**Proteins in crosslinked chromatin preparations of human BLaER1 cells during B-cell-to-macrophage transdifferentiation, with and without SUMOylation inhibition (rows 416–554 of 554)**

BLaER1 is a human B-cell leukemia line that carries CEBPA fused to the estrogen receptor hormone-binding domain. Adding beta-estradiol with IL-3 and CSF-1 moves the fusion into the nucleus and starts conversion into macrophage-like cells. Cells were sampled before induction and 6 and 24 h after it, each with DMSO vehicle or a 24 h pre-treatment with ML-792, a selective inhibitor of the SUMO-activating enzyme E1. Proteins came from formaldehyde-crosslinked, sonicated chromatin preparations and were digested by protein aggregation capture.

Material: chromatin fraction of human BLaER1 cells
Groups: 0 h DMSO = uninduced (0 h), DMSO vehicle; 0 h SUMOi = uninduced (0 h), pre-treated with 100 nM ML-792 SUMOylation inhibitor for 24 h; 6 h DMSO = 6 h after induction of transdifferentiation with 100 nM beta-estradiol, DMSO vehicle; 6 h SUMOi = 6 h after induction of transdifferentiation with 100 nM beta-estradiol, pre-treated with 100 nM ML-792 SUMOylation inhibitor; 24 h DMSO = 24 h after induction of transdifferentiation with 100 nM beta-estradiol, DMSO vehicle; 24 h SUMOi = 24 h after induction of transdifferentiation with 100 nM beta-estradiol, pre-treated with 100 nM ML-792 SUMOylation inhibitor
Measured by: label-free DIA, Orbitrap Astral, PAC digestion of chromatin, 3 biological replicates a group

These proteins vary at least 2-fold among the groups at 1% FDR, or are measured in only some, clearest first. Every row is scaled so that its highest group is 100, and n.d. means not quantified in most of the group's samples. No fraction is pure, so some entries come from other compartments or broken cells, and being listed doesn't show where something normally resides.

| gene name | protein | 0 h DMSO | 0 h SUMOi | 6 h DMSO | 6 h SUMOi | 24 h DMSO | 24 h SUMOi |
| --- | --- | --- | --- | --- | --- | --- | --- |
| NOP53 | Ribosome biogenesis protein NOP53 | 97 | 90 | 82 | 100 | 41 | 38 |
| MKLN1 | Muskelin | 71 | 75 | 47 | 100 | 54 | 37 |
| RPF2 | Ribosome production factor 2 homolog | 87 | 100 | 62 | 69 | 36 | 41 |
| UQCRH | Cytochrome b-c1 complex subunit 6, mitochondrial | 38 | 36 | 69 | 78 | 59 | 100 |
| CD9 | CD9 antigen | 46 | 50 | 64 | 74 | 100 | 64 |
| ETV6 | Transcription factor ETV6 | 40 | 44 | 46 | 42 | 100 | 56 |
| ZNF706 | Zinc finger protein 706 | 57 | 44 | 64 | 68 | 48 | 100 |
| DDX54 | ATP-dependent RNA helicase DDX54 | 100 | 84 | 74 | 64 | 41 | 35 |
| ZC3HAV1L | Zinc finger CCCH-type antiviral protein 1-like | 96 | 97 | 100 | 74 | 41 | 46 |
| CNPY3 | Protein canopy homolog 3 | 40 | 49 | 70 | 70 | 81 | 100 |
| APMAP | Adipocyte plasma membrane-associated protein | 44 | 61 | 58 | 71 | 74 | 100 |
| MORF4L2 | Mortality factor 4-like protein 2 | 83 | 84 | 100 | 50 | 40 | 47 |
| CSTF2 | Cleavage stimulation factor subunit 2 | 44 | 49 | 71 | 56 | 85 | 100 |
| PRKRA | Interferon-inducible double-stranded RNA-dependent protein kinase activator A | 82 | 100 | 60 | 76 | 70 | 42 |
| NRM | Nurim | 100 | 98 | 55 | 53 | 42 | 65 |
| BOP1 | Ribosome biogenesis protein BOP1 | 100 | 78 | 70 | 70 | 46 | 48 |
| MAP2K1 | Dual specificity mitogen-activated protein kinase kinase 1 | 58 | 58 | 46 | 71 | 100 | 64 |
| CNK3/IPCEF1/IPCEF1 | CNK3/IPCEF1 fusion protein | n.d. | n.d. | n.d. | 38 | 100 | 66 |
| PRPF6 | Pre-mRNA-processing factor 6 | 100 | 91 | 58 | 57 | 52 | 49 |
| FGD3 | FYVE, RhoGEF and PH domain-containing protein 3 | 49 | 54 | 56 | 44 | 100 | 69 |
| MRPS15 | Small ribosomal subunit protein uS15m | 66 | 100 | 72 | 82 | 69 | 41 |
| NDUFAF2 | NADH dehydrogenase [ubiquinone] 1 alpha subcomplex assembly factor 2 | 48 | 52 | 56 | 57 | 59 | 100 |
| MYL4 | Myosin light chain 4 | 37 | 43 | 100 | 77 | 39 | 68 |
| APAF1 | Apoptotic protease-activating factor 1 | 36 | 47 | 39 | 67 | 67 | 100 |
| RTN3 | Reticulon-3 | 59 | 48 | 86 | 76 | 100 | 92 |
| ABCE1 | ATP-binding cassette sub-family E member 1 | 90 | 100 | 74 | 76 | 56 | 50 |
| EIF4A2 | Eukaryotic initiation factor 4A-II | 100 | 73 | 50 | 78 | 42 | 37 |
| TTF2 | Transcription termination factor 2 | 99 | 100 | 70 | 76 | 50 | 46 |
| MAVS | Mitochondrial antiviral-signaling protein | 37 | 50 | 59 | 54 | 100 | 94 |
| UAP1 | UDP-N-acetylhexosamine pyrophosphorylase | 52 | 38 | 57 | 53 | 86 | 100 |
| CHCHD2 | Coiled-coil-helix-coiled-coil-helix domain-containing protein 2 | 56 | 60 | 100 | 71 | 44 | 59 |
| MAFG | Transcription factor MafG | 36 | 40 | 78 | 38 | 100 | 63 |
| PCLAF | PCNA-associated factor | 78 | 51 | 100 | 64 | 58 | 48 |
| ASCC3 | Activating signal cointegrator 1 complex subunit 3 | 100 | 91 | 60 | 74 | 57 | 44 |
| PFDN5 | Prefoldin subunit 5 | 63 | 42 | 62 | 69 | 69 | 100 |
| MCM5 | DNA replication licensing factor MCM5 | 100 | 90 | 76 | 60 | 70 | 49 |
| MYBBP1A | Myb-binding protein 1A | 100 | 85 | 60 | 53 | 39 | 59 |
| SOD1 | Superoxide dismutase [Cu-Zn] | 46 | 42 | 91 | 69 | 90 | 100 |
| GPX4 | Phospholipid hydroperoxide glutathione peroxidase GPX4 | 47 | 52 | 64 | 56 | 99 | 100 |
| LIMA1 | LIM domain and actin-binding protein 1 | 46 | 60 | 91 | 85 | 100 | 79 |
| PDXK | Pyridoxal kinase | 40 | 45 | 41 | 56 | 100 | 95 |
| PARK7 | Parkinson disease protein 7 | 49 | 47 | 79 | 70 | 82 | 100 |
| SH3BGRL | Adapter SH3BGRL | 47 | 43 | 73 | 68 | 97 | 100 |
| NAPG | Gamma-soluble NSF attachment protein | 42 | 47 | 69 | 60 | 63 | 100 |
| TPX2 | Targeting protein for Xklp2 | 57 | 50 | 76 | 47 | 63 | 100 |
| BMS1 | Ribosome biogenesis protein BMS1 homolog | 100 | 76 | 45 | 50 | 45 | 41 |
| PTMA | Prothymosin alpha | 46 | 62 | 94 | 89 | 100 | 93 |
| RPL10 | Large ribosomal subunit protein uL16 | 73 | 100 | 79 | 93 | 55 | 46 |
| NDUFB3 | NADH dehydrogenase [ubiquinone] 1 beta subcomplex subunit 3 | 65 | 72 | 46 | 79 | 72 | 100 |
| SET | Protein SET | 47 | 48 | 70 | 67 | 85 | 100 |
| RPL18A | Large ribosomal subunit protein eL20 | 92 | 100 | 85 | 97 | 69 | 49 |
| XRCC4 | DNA repair protein XRCC4 | 53 | 42 | 56 | 49 | 97 | 100 |
| BOD1L1 | Biorientation of chromosomes in cell division protein 1-like 1 | 43 | 47 | 63 | 50 | 100 | 84 |
| SHPK | Sedoheptulokinase | 63 | 100 | 56 | 79 | 45 | 52 |
| GOT1 | Aspartate aminotransferase, cytoplasmic | 48 | 43 | 91 | 55 | 94 | 100 |
| SPC25 | Kinetochore protein Spc25 | 61 | 41 | 79 | 53 | 100 | 61 |
| CROCC | Rootletin | 27 | n.d. | 100 | n.d. | n.d. | n.d. |
| CCDC6 | Coiled-coil domain-containing protein 6 | 75 | 82 | 100 | 41 | 73 | 65 |
| GLG1 | Golgi apparatus protein 1 | 89 | 86 | 78 | 100 | 48 | 63 |
| TRIM25 | E3 ubiquitin/ISG15 ligase TRIM25 | 100 | 84 | 70 | 73 | 48 | 47 |
| ST13 | Hsc70-interacting protein | 50 | 59 | 76 | 77 | 77 | 100 |
| PYCR1 | Pyrroline-5-carboxylate reductase 1, mitochondrial | 86 | 100 | 76 | 76 | 51 | 48 |
| LARS2 | Leucine--tRNA ligase, mitochondrial | 90 | 100 | 64 | 67 | 58 | 41 |
| NPLOC4 | Nuclear protein localization protein 4 homolog | 100 | 99 | 45 | 79 | 80 | 71 |
| ATP6V1D | V-type proton ATPase subunit D | 41 | 64 | 84 | 88 | 93 | 100 |
| MRE11 | Double-strand break repair protein MRE11 | 100 | 67 | 60 | 44 | 51 | 53 |
| MOGS | Mannosyl-oligosaccharide glucosidase | 100 | 78 | 52 | 96 | 47 | 58 |
| KDM2A | Lysine-specific demethylase 2A | 100 | 69 | 79 | 51 | 52 | 46 |
| NOP58 | Nucleolar protein 58 | 100 | 97 | 73 | 72 | 49 | 54 |
| TBL3 | Transducin beta-like protein 3 | 96 | 100 | 69 | 72 | 44 | 45 |
| NOL9 | Polynucleotide 5'-hydroxyl-kinase NOL9 | 86 | 100 | 78 | 46 | 43 | 49 |
| DDB2 | DNA damage-binding protein 2 | 53 | 58 | 53 | 44 | 100 | 74 |
| PRKAR2A | cAMP-dependent protein kinase type II-alpha regulatory subunit | 46 | 69 | 70 | 67 | 72 | 100 |
| DOK3 | Docking protein 3 | 100 | 70 | 68 | 64 | 79 | 45 |
| INTS11 | Integrator complex subunit 11 | 100 | 99 | 56 | 58 | 44 | 41 |
| GINS4 | DNA replication complex GINS protein SLD5 | 61 | 48 | 78 | 62 | 76 | 100 |
| PCNP | PEST proteolytic signal-containing nuclear protein | 47 | 58 | 73 | 71 | 82 | 100 |
| PPP1R7 | Protein phosphatase 1 regulatory subunit 7 | 54 | 49 | 76 | 69 | 89 | 100 |
| PRKACA | cAMP-dependent protein kinase catalytic subunit alpha | 54 | 50 | 41 | 47 | 100 | 55 |
| FN1 | Fibronectin | 49 | 63 | 42 | 61 | 42 | 100 |
| PDCD11 | Protein RRP5 homolog | 100 | 94 | 83 | 73 | 42 | 44 |
| PSMD9 | 26S proteasome non-ATPase regulatory subunit 9 | 53 | 45 | 93 | 69 | 78 | 100 |
| SMYD3 | Histone-lysine N-methyltransferase SMYD3 | 81 | 100 | 58 | 73 | 52 | 42 |
| MYCBP2 | E3 ubiquitin-protein ligase MYCBP2 | 74 | 100 | 47 | 64 | 48 | 42 |
| SYNE2 | Nesprin-2 | 47 | 44 | 44 | 48 | 65 | 100 |
| MTPAP | Poly(A) RNA polymerase, mitochondrial | 86 | 100 | 48 | 57 | 45 | 51 |
| ITGA5 | Integrin alpha-5 | 46 | 44 | 79 | 74 | 100 | 88 |
| MIX23 | Protein MIX23 | 48 | 55 | 89 | 86 | 80 | 100 |
| PAX5 | Paired box protein Pax-5 | 76 | 84 | 100 | 45 | 49 | n.d. |
| MESD | LRP chaperone MESD | 48 | 47 | 66 | 57 | 71 | 100 |
| CYFIP1 | Cytoplasmic FMR1-interacting protein 1 | 100 | 82 | 54 | 78 | 42 | 55 |
| TECR | Very-long-chain enoyl-CoA reductase | 100 | 95 | 91 | 54 | 65 | 44 |
| GNPAT | Dihydroxyacetone phosphate acyltransferase | 83 | n.d. | 79 | 46 | 100 | 83 |
| LAMP1 | Lysosome-associated membrane glycoprotein 1 | 49 | 50 | 72 | 80 | 91 | 100 |
| LSM14B | Protein LSM14 homolog B | 100 | 81 | 93 | 78 | 81 | 49 |
| ZMIZ1 | Zinc finger MIZ domain-containing protein 1 | 99 | 100 | 71 | 54 | 52 | 43 |
| CALR | Calreticulin | 50 | 65 | 78 | 96 | 76 | 100 |
| STK39 | STE20/SPS1-related proline-alanine-rich protein kinase | 94 | 100 | 66 | 65 | 56 | 46 |
| PCM1 | Pericentriolar material 1 protein | 60 | 45 | 75 | 49 | 75 | 100 |
| DHX29 | ATP-dependent RNA helicase DHX29 | 99 | 100 | 50 | 68 | 65 | 59 |
| RAD23A | UV excision repair protein RAD23 homolog A | 44 | 71 | 96 | 68 | 99 | 100 |
| ASF1A | Histone chaperone ASF1A | 46 | 63 | 64 | 65 | 95 | 100 |
| SCFD1 | Sec1 family domain-containing protein 1 | 89 | 100 | 68 | 79 | 45 | 56 |
| CPOX | Oxygen-dependent coproporphyrinogen-III oxidase, mitochondrial | 49 | 51 | 49 | 68 | 76 | 100 |
| DOCK10 | Dedicator of cytokinesis protein 10 | 100 | 84 | 72 | 69 | 69 | 44 |
| ERLIN2 | Erlin-2 | 100 | 86 | 49 | 90 | 56 | 72 |
| NT5C2 | Cytosolic purine 5'-nucleotidase | 100 | 97 | 74 | 72 | 87 | 46 |
| FXN | Frataxin, mitochondrial | 46 | 54 | 72 | 90 | 100 | 76 |
| SASH3 | SAM and SH3 domain-containing protein 3 | 48 | 61 | 69 | 66 | 100 | 75 |
| FASN | Fatty acid synthase | 96 | 100 | 68 | 77 | 50 | 59 |
| MYADM | Myeloid-associated differentiation marker | 69 | 49 | 50 | 45 | 100 | 79 |
| NUP133 | Nuclear pore complex protein Nup133 | 100 | 79 | 79 | 72 | 52 | 49 |
| TIMM8B | Mitochondrial import inner membrane translocase subunit Tim8 B | 59 | 58 | 98 | 100 | 49 | 94 |
| MIEF1 | Mitochondrial ribosome and complex I assembly factor AltMIEF1 | 47 | 61 | 72 | 73 | 67 | 100 |
| DRG2 | Developmentally-regulated GTP-binding protein 2 | 93 | 100 | 56 | 82 | 72 | 50 |
| PYCR3 | Pyrroline-5-carboxylate reductase 3 | 100 | 99 | 65 | 75 | 48 | 45 |
| KEAP1 | Kelch-like ECH-associated protein 1 | 100 | 90 | 47 | 66 | 48 | 52 |
| LSM3 | U6 snRNA-associated Sm-like protein LSm3 | 54 | 45 | 60 | 57 | 100 | 62 |
| MPG | DNA-3-methyladenine glycosylase | 49 | 50 | 51 | 64 | 87 | 100 |
| SSB | Lupus La protein | 49 | 50 | 78 | 67 | 78 | 100 |
| CELF1 | CUGBP Elav-like family member 1 | 65 | 59 | 57 | 48 | 100 | 86 |
| POLE4 | DNA polymerase epsilon subunit 4 | 50 | 48 | 92 | 71 | 85 | 100 |
| UBQLN4 | Ubiquilin-4 | 53 | 48 | 100 | 87 | 98 | 85 |
| MRPS5 | Small ribosomal subunit protein uS5m | 88 | 100 | 70 | 85 | 66 | 47 |
| CNP | 2',3'-cyclic-nucleotide 3'-phosphodiesterase | 87 | 68 | 49 | 75 | 76 | 100 |
| STAU2 | Double-stranded RNA-binding protein Staufen homolog 2 | 76 | 72 | 100 | 67 | 70 | 47 |
| HPS4 | BLOC-3 complex member HPS4 | 100 | 91 | 46 | 45 | n.d. | n.d. |
| BRIX1 | Ribosome biogenesis protein BRX1 homolog | 100 | 95 | 60 | 63 | 50 | 50 |
| HCK | Tyrosine-protein kinase HCK | n.d. | n.d. | n.d. | n.d. | 65 | 100 |
| SLC25A4 | ADP/ATP translocase 1 | 43 | 73 | n.d. | 100 | n.d. | n.d. |
| RAB33B | Ras-related protein Rab-33B | 38 | 62 | n.d. | 78 | 100 | 59 |
| FAT1 | Protocadherin Fat 1 | 100 | 84 | 75 | n.d. | n.d. | n.d. |
| HMBS | Porphobilinogen deaminase | 84 | 100 | n.d. | 87 | 56 | n.d. |
| MYLK | Myosin light chain kinase, smooth muscle | 77 | 100 | 77 | 69 | 72 | n.d. |
| COX14 | Cytochrome c oxidase assembly protein COX14 | 73 | 100 | n.d. | n.d. | n.d. | n.d. |
| KIAA0513 | Uncharacterized protein KIAA0513 | n.d. | n.d. | n.d. | n.d. | 100 | 79 |
| GIPC1 | PDZ domain-containing protein GIPC1 | n.d. | 100 | n.d. | n.d. | 87 | n.d. |
| KIF16B | Kinesin-like protein KIF16B | 88 | 83 | 87 | n.d. | n.d. | 100 |
| TRAF2 | TNF receptor-associated factor 2 | 100 | 88 | n.d. | n.d. | n.d. | n.d. |